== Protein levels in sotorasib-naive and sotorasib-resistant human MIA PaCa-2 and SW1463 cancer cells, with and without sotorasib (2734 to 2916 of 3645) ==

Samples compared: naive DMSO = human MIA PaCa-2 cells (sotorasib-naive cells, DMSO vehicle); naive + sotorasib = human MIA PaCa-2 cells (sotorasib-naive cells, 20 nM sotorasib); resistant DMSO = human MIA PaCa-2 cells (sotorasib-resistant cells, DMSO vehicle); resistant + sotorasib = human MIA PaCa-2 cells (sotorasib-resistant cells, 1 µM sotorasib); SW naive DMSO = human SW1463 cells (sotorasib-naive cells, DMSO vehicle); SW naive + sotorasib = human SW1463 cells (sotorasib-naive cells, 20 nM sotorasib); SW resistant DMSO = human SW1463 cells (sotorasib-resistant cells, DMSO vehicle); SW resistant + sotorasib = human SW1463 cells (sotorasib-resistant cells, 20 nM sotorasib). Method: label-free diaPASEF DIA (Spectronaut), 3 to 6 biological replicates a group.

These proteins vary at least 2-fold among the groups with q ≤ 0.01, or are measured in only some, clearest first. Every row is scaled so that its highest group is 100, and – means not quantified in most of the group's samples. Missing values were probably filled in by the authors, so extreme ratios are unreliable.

Gene name,Description,naive DMSO,naive + sotorasib,resistant DMSO,resistant + sotorasib,SW naive DMSO,SW naive + sotorasib,SW resistant DMSO,SW resistant + sotorasib
SMAD4,Mothers against decapentaplegic homolog 4,100,84,88,85,49,48,53,39
CHD1L,Chromodomain-helicase-DNA-binding protein 1-like,35,49,38,47,100,64,84,91
ARL6IP1,ADP-ribosylation factor-like protein 6-interacting protein 1,100,68,95,74,38,45,45,50
PLK2,Serine/threonine-protein kinase PLK2,100,53,99,44,33,38,29,31
ACP1,Low molecular weight phosphotyrosine protein phosphatase,41,52,36,41,81,100,85,85
ZFTRAF1,Zinc finger TRAF-type-containing protein 1,52,85,59,100,45,55,56,53
MRPL43,Large ribosomal subunit protein mL43,82,82,100,92,40,51,40,41
VPS39,Vam6/Vps39-like protein,52,79,50,100,45,57,55,62
NCAPH2,Condensin-2 complex subunit H2,90,43,100,42,51,64,64,37
GGT6,Glutathione hydrolase 6,29,27,31,32,68,70,100,90
DDX31,ATP-dependent DNA helicase DDX31,95,87,100,86,42,36,44,42
GORASP2,Golgi reassembly-stacking protein 2,41,41,37,42,64,100,67,63
DIMT1,Dimethyladenosine transferase,84,58,100,45,51,38,51,45
SNAP47,Synaptosomal-associated protein 47,72,96,100,94,38,46,32,37
NOP16,Nucleolar protein 16,99,50,100,44,43,46,50,40
FAM210B,"Protein FAM210B, mitochondrial",47,84,50,100,30,37,37,40
MIX23,Protein MIX23,34,27,58,28,45,100,87,52
BCKDHA,"2-oxoisovalerate dehydrogenase subunit alpha, mitochondrial",47,72,51,100,35,37,34,47
PHKB,Phosphorylase b kinase regulatory subunit beta,51,100,54,94,53,44,46,47
MFSD8,Major facilitator superfamily domain-containing protein 8,48,77,50,100,29,33,30,35
PDE8B,"High affinity cAMP-specific and IBMX-insensitive 3',5'-cyclic phosphodiesterase 8B",52,39,50,42,78,66,81,100
SMARCD1,SWI/SNF-related matrix-associated actin-dependent regulator of chromatin subfamily D member 1,86,47,89,43,100,47,60,70
PCK2,"Phosphoenolpyruvate carboxykinase [GTP], mitochondrial",46,40,43,49,85,100,87,99
THRAP3,Thyroid hormone receptor-associated protein 3,100,70,100,75,42,45,40,38
RRP7A,Ribosomal RNA-processing protein 7 homolog A,100,77,90,77,43,39,36,40
NOL12,Nucleolar protein 12,92,48,96,27,86,46,100,87
REPIN1,DNA-binding protein REPIN1,51,49,51,42,100,88,74,83
SMC6,Structural maintenance of chromosomes protein 6,92,62,100,50,54,34,45,46
ZBTB1,Zinc finger and BTB domain-containing protein 1,72,87,80,100,46,47,43,40
NISCH,Nischarin,58,80,56,100,46,46,47,49
RHOF,Rho-related GTP-binding protein RhoF,77,90,96,100,48,28,57,57
EFCAB14,EF-hand calcium-binding domain-containing protein 14,57,46,57,50,75,70,100,97
PNP,Purine nucleoside phosphorylase,74,59,62,40,100,88,84,97
ZFYVE1,Zinc finger FYVE domain-containing protein 1,48,80,47,100,44,46,39,47
TTC39B,Tetratricopeptide repeat protein 39B,39,58,33,52,100,52,77,87
XPNPEP3,Xaa-Pro aminopeptidase 3,100,72,94,67,47,29,50,44
KPNA3,Importin subunit alpha-4,51,38,46,36,86,87,100,74
CTIF,CBP80/20-dependent translation initiation factor,43,83,46,100,36,40,40,40
RBL2,Retinoblastoma-like protein 2,40,100,37,71,56,84,50,49
HUWE1,E3 ubiquitin-protein ligase HUWE1,46,56,45,59,100,95,92,96
C6orf47,Uncharacterized protein C6orf47,44,28,45,30,94,100,69,96
IMP4,U3 small nucleolar ribonucleoprotein protein IMP4,100,59,78,70,35,28,32,36
PDCD6IP,Programmed cell death 6-interacting protein,44,55,39,56,86,100,94,98
ATPAF1,ATP synthase mitochondrial F1 complex assembly factor 1,59,53,49,49,100,85,85,83
TP53I11,Tumor protein p53-inducible protein 11,48,38,46,53,100,78,84,85
GFM2,"Ribosome-releasing factor 2, mitochondrial",65,70,69,100,50,52,46,50
MTHFR,Methylenetetrahydrofolate reductase (NADPH),47,86,45,79,91,100,89,97
BRD9,Bromodomain-containing protein 9,73,47,100,57,34,43,34,31
LIMD1,LIM domain-containing protein 1,51,36,56,34,54,60,100,71
PLRG1,Pleiotropic regulator 1,79,70,100,68,39,39,39,39
TBCEL,Tubulin-specific chaperone cofactor E-like protein,70,100,73,87,53,34,45,49
LIN54,Protein lin-54 homolog,60,62,100,81,43,32,35,51
COG7,Conserved oligomeric Golgi complex subunit 7,51,54,48,53,100,74,92,89
NBR1,Next to BRCA1 gene 1 protein,33,42,32,37,40,100,46,50
COMMD5,COMM domain-containing protein 5,33,48,40,54,85,87,75,100
TLCD3A,TLC domain-containing protein 3A,57,52,65,100,32,27,25,25
CBX6,Chromobox protein homolog 6,100,78,31,49,29,27,29,25
USP28,Ubiquitin carboxyl-terminal hydrolase 28,82,91,77,100,53,59,50,45
SERPINE2,Glia-derived nexin,59,34,58,40,57,52,91,100
NUP50,Nuclear pore complex protein Nup50,89,54,100,55,40,36,44,37
DOCK5,Dedicator of cytokinesis protein 5,39,44,39,44,71,46,97,100
FIRRM,FIGNL1-interacting regulator of recombination and mitosis,100,29,77,29,46,27,31,34
LPIN2,Phosphatidate phosphatase LPIN2,34,46,36,49,51,71,100,86
NEK3,Serine/threonine-protein kinase Nek3,38,35,38,35,73,62,75,100
ARSB,Arylsulfatase B,45,72,53,100,36,31,47,34
TACC2,Transforming acidic coiled-coil-containing protein 2,43,46,42,46,70,100,89,66
PGM5,Phosphoglucomutase-like protein 5,39,36,37,38,66,100,46,49
UBE2V2,Ubiquitin-conjugating enzyme E2 variant 2,98,100,91,83,32,55,36,38
HLA-E,"HLA class I histocompatibility antigen, alpha chain E",50,93,42,100,40,30,56,68
RANBP9,Ran-binding protein 9,100,68,91,66,59,38,69,56
DPH6,Diphthine--ammonia ligase,31,38,29,34,91,49,82,100
RP2,Protein XRP2,48,59,60,100,40,51,41,37
SYNCRIP,Heterogeneous nuclear ribonucleoprotein Q,100,63,74,60,52,36,38,43
TMEM106B,Transmembrane protein 106B,77,100,76,96,36,43,58,54
SLC39A14,Metal cation symporter ZIP14,100,56,94,73,58,38,37,40
CALU,Calumenin,100,77,93,97,42,69,47,39
YEATS2,YEATS domain-containing protein 2,78,85,100,87,37,40,35,38
EHD4,EH domain-containing protein 4,52,46,59,48,84,81,100,97
EPB41L5,Band 4.1-like protein 5,38,43,36,54,100,52,78,93
VPS41,Vacuolar protein sorting-associated protein 41 homolog,42,82,47,100,63,61,63,84
FAM83F,Protein FAM83F,36,60,35,70,100,92,74,69
ALKBH8,tRNA (carboxymethyluridine(34)-5-O)-methyltransferase ALKBH8,43,44,43,37,100,45,79,86
KIF14,Kinesin-like protein KIF14,79,56,100,59,36,42,42,46
FKBP8,Peptidyl-prolyl cis-trans isomerase FKBP8,61,96,57,100,42,48,43,50
PIK3C3,Phosphatidylinositol 3-kinase catalytic subunit type 3,71,100,76,96,49,46,55,55
MVB12A,Multivesicular body subunit 12A,45,45,36,36,87,72,91,100
TRAPPC10,Trafficking protein particle complex subunit 10,36,45,40,41,87,52,100,91
PDCD5,Programmed cell death protein 5,78,79,100,56,31,93,28,27
TASOR2,Transcription activation suppressor family member 2,92,43,100,42,49,46,45,39
MRPL55,Large ribosomal subunit protein mL55,100,65,63,70,47,26,31,41
ARHGAP29,Rho GTPase-activating protein 29,99,52,100,49,31,39,31,33
RRM2,Ribonucleoside-diphosphate reductase subunit M2,68,35,100,32,45,60,56,47
GRSF1,G-rich sequence factor 1,100,56,82,51,41,36,41,35
APBA3,Amyloid-beta A4 precursor protein-binding family A member 3,92,100,82,97,39,55,41,35
CACTIN,Splicing factor Cactin,100,75,95,65,50,52,56,48
COA3,"Cytochrome c oxidase assembly factor 3 homolog, mitochondrial",39,38,46,44,96,60,91,100
SYNGR2,Synaptogyrin-2,55,49,55,46,100,94,87,96
DHPS,Deoxyhypusine synthase,38,39,31,30,50,100,68,45
MFGE8,Lactadherin,37,43,40,62,49,58,82,100
EXOSC6,Exosome complex component MTR3,100,60,99,49,43,50,45,43
PHACTR2,Phosphatase and actin regulator 2,43,46,47,54,73,100,98,78
CDC42EP5,Cdc42 effector protein 5,28,26,26,35,47,39,100,61
DCK,Deoxycytidine kinase,39,38,34,33,100,61,78,90
PYGM,"Glycogen phosphorylase, muscle form",94,100,86,91,44,43,41,50
TYK2,Non-receptor tyrosine-protein kinase TYK2,74,84,89,100,40,53,49,46
ATP6V1B2,"V-type proton ATPase subunit B, brain isoform",82,93,76,100,52,67,46,49
BOP1,Ribosome biogenesis protein BOP1,100,48,83,43,46,42,45,43
NCOA2,Nuclear receptor coactivator 2,46,58,45,58,75,100,78,84
NTMT1,N-terminal Xaa-Pro-Lys N-methyltransferase 1,100,81,73,75,48,45,46,47
ADCK1,AarF domain-containing protein kinase 1,28,37,32,47,100,60,85,91
RBIS,Ribosomal biogenesis factor,53,30,87,44,65,43,100,53
LSS,Lanosterol synthase,49,66,53,100,50,52,44,52
PTPN23,Tyrosine-protein phosphatase non-receptor type 23,48,61,47,62,99,100,99,100
RPS3A,Small ribosomal subunit protein eS1,99,87,100,69,48,52,45,60
POLR1G,DNA-directed RNA polymerase I subunit RPA34,100,45,98,38,30,32,43,37
WDR26,WD repeat domain 26,100,98,74,96,60,48,55,49
HECTD1,E3 ubiquitin-protein ligase,84,95,82,100,52,43,57,55
BCAS3,BCAS3 microtubule associated cell migration factor,50,91,46,100,44,44,38,45
PRKAB1,5'-AMP-activated protein kinase subunit beta-1,42,53,36,61,95,58,100,90
MCU,"Calcium uniporter protein, mitochondrial",63,59,66,100,37,36,37,43
APPL1,DCC-interacting protein 13-alpha,43,57,39,50,92,84,95,100
BLOC1S3,Biogenesis of lysosome-related organelles complex 1 subunit 3,40,47,37,52,70,85,100,88
CHTF18,Chromosome transmission fidelity factor 18,62,55,63,47,100,95,93,84
RRP1,Ribosomal RNA processing protein 1 homolog A,100,52,97,47,40,39,39,43
FBXO45,F-box/SPRY domain-containing protein 1,48,52,49,39,97,100,98,100
MARVELD3,MARVEL domain-containing protein 3,42,26,41,28,100,71,57,96
PCBD2,Pterin-4-alpha-carbinolamine dehydratase 2,42,42,42,43,73,100,79,92
NDUFB11,"NADH dehydrogenase [ubiquinone] 1 beta subcomplex subunit 11, mitochondrial",100,63,68,61,33,31,32,36
PAFAH1B1,Platelet-activating factor acetylhydrolase IB subunit beta,87,100,75,94,46,42,45,49
CMTR2,Cap-specific mRNA (nucleoside-2'-O-)-methyltransferase 2,100,89,82,76,43,48,44,42
GSTK1,Glutathione S-transferase kappa 1,44,74,52,100,82,67,84,96
GGPS1,Geranylgeranyl pyrophosphate synthase,36,58,36,49,100,59,74,84
THBS1,Thrombospondin-1,37,40,35,48,55,98,67,100
CXorf38,Uncharacterized protein CXorf38,37,38,33,36,83,42,100,94
G3BP2,Ras GTPase-activating protein-binding protein 2,100,87,87,71,56,49,53,50
ACAD10,Acyl-CoA dehydrogenase family member 10,34,72,40,93,78,100,71,86
PSIP1,PC4 and SFRS1-interacting protein,92,84,100,74,52,78,52,49
PALM3,Paralemmin 3,43,52,40,52,70,100,88,73
NUP42,Nucleoporin NUP42,81,49,100,54,42,28,38,37
MATR3,Matrin-3,95,68,100,75,44,48,43,42
NOSTRIN,Nostrin,44,50,41,48,100,78,93,87
ZNF638,Zinc finger protein 638,84,78,100,100,46,63,43,41
PLPP2,Phospholipid phosphatase 2,47,31,36,37,84,54,100,96
SP100,Nuclear autoantigen Sp-100,35,47,36,51,59,100,65,61
SLC20A2,Sodium-dependent phosphate transporter 2,83,75,100,98,37,32,53,56
EOGT,EGF domain-specific O-linked N-acetylglucosamine transferase,90,74,93,100,46,35,71,55
ZNF724,Zinc finger protein 724,96,53,100,41,28,35,36,28
STAMBPL1,AMSH-like protease,42,41,43,44,96,60,100,86
CDK4,Cyclin-dependent kinase 4,52,95,43,100,42,35,40,47
TRMT61A,tRNA (adenine(58)-N(1))-methyltransferase catalytic subunit TRMT61A,65,56,62,48,100,83,93,85
KDM1A,Lysine-specific histone demethylase 1A,100,82,95,85,53,54,48,49
CKAP2,Cytoskeleton-associated protein 2,73,41,87,42,93,57,100,93
LLPH,Protein LLP homolog,100,44,72,27,32,58,50,44
ETNK1,Ethanolamine kinase 1,100,56,62,43,44,33,33,39
EFL1,Elongation factor-like GTPase 1,48,61,43,58,85,78,83,100
HSD11B2,11-beta-hydroxysteroid dehydrogenase type 2,32,27,29,33,73,39,59,100
NOC2L,Nucleolar complex protein 2 homolog,100,78,99,73,41,42,41,40
POLR3D,DNA-directed RNA polymerase III subunit RPC4,47,37,48,34,100,46,92,100
CSNK1E,Casein kinase I isoform epsilon,94,77,100,76,27,30,27,28
ALDH9A1,4-trimethylaminobutyraldehyde dehydrogenase,45,56,41,44,75,100,55,65
RGS10,Regulator of G-protein signaling 10,84,74,100,62,46,31,43,47
MARS1,"Methionine--tRNA ligase, cytoplasmic",50,49,41,42,97,93,88,100
TUFM,"Elongation factor Tu, mitochondrial",92,71,81,100,39,42,37,42
MSH6,DNA mismatch repair protein Msh6,100,83,88,61,56,42,48,46
TRIB3,Tribbles homolog 3,38,40,29,41,100,61,37,59
ILF3,Interleukin enhancer-binding factor 3,100,79,100,77,47,48,40,46
LIPE,Hormone-sensitive lipase,35,39,31,37,72,56,100,58
SAMHD1,Deoxynucleoside triphosphate triphosphohydrolase SAMHD1,48,100,39,80,76,63,59,68
VPS13C,Intermembrane lipid transfer protein VPS13C,35,66,37,83,100,66,93,96
RNF220,E3 ubiquitin-protein ligase RNF220,42,43,36,37,74,80,100,72
HDHD2,Haloacid dehalogenase-like hydrolase domain-containing protein 2,38,62,44,61,86,100,73,81
NTHL1,Endonuclease III-like protein 1,69,41,60,34,100,64,73,61
LENG8,Leukocyte receptor cluster member 8,100,68,81,67,42,34,37,34
TMEM184A,Transmembrane protein 184A,38,60,37,58,88,100,82,98
PIK3CB,"Phosphatidylinositol 4,5-bisphosphate 3-kinase catalytic subunit beta isoform",47,42,39,40,100,63,96,83
ABCF2,ATP-binding cassette sub-family F member 2,100,71,82,53,50,35,51,44
MAGED4,Melanoma-associated antigen D4,38,60,41,100,35,52,53,36
CAMK2D,Calcium/calmodulin-dependent protein kinase type II subunit delta,34,53,38,63,100,67,67,76
YPEL5,Protein yippee-like 5,60,90,57,100,42,56,43,46
CIZ1,Cip1-interacting zinc finger protein,98,55,100,52,48,49,52,43
TSC22D4,TSC22 domain family protein 4,64,100,72,89,37,46,75,42
SPAG1,Sperm-associated antigen 1,44,56,46,58,88,68,100,88
LMNB1,Lamin-B1,99,59,100,65,40,59,35,38